# Central carbon metabolites in liver of wild-type and Pkm DRE-deletion mice given repeated TCDD

Male wild-type C57BL/6N mice and mice lacking the aryl hydrocarbon receptor binding site (dioxin response element) in an intron of the pyruvate kinase gene Pkm were gavaged with sesame oil or 30 µg/kg TCDD every four days for 28 days. Polar metabolites were then extracted from liver and measured by ion-pairing LC-MS in negative mode. In wild-type liver, TCDD acts through this element to shift pyruvate kinase from the PKM1 to the less active PKM2 isoform. Upstream glycolytic intermediates can then be diverted into the pentose phosphate pathway and serine/glycine synthesis, which support NADPH production and glutathione recycling. The deletion mice lack this TCDD-driven PKM2 induction.

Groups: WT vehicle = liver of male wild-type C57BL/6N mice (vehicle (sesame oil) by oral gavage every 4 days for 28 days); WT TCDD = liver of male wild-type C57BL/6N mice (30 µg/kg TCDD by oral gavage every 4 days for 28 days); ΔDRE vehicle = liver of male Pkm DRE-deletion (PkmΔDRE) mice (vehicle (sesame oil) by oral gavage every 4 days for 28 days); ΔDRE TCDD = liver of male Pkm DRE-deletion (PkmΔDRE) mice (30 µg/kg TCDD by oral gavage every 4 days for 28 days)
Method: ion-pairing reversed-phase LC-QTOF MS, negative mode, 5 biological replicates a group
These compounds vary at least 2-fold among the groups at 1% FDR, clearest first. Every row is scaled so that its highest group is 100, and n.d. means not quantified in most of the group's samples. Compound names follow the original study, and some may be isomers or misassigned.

Dihydroxyacetone phosphate — WT vehicle = 14, WT TCDD = 100, ΔDRE vehicle = 9, ΔDRE TCDD = 65
2-Oxoglutaric acid — WT vehicle = 62, WT TCDD = 100, ΔDRE vehicle = 28, ΔDRE TCDD = 40
Serine — WT vehicle = 21, WT TCDD = 56, ΔDRE vehicle = 22, ΔDRE TCDD = 100
Citric acid — WT vehicle = 100, WT TCDD = 100, ΔDRE vehicle = 29, ΔDRE TCDD = 98
Glycine — WT vehicle = 31, WT TCDD = 67, ΔDRE vehicle = 38, ΔDRE TCDD = 100
2-Phosphoglyceric acid or 3-Phosphoglyceric acid — WT vehicle = 79, WT TCDD = 100, ΔDRE vehicle = 33, ΔDRE TCDD = 50
Glutamic acid — WT vehicle = 48, WT TCDD = 93, ΔDRE vehicle = 58, ΔDRE TCDD = 100
Phosphoenolpyruvic acid — WT vehicle = 100, WT TCDD = 57, ΔDRE vehicle = 47, ΔDRE TCDD = 27
Pyruvic acid — WT vehicle = 59, WT TCDD = 100, ΔDRE vehicle = 36, ΔDRE TCDD = 50

Serine and glycine rise with TCDD in both genotypes and reach their highest levels in TCDD-treated deletion mice. 2- or 3-phosphoglycerate peaks in TCDD-treated wild-type liver and stays lower in both deletion groups. The method does not separate 2-phosphoglycerate from 3-phosphoglycerate, and values are relative peak areas.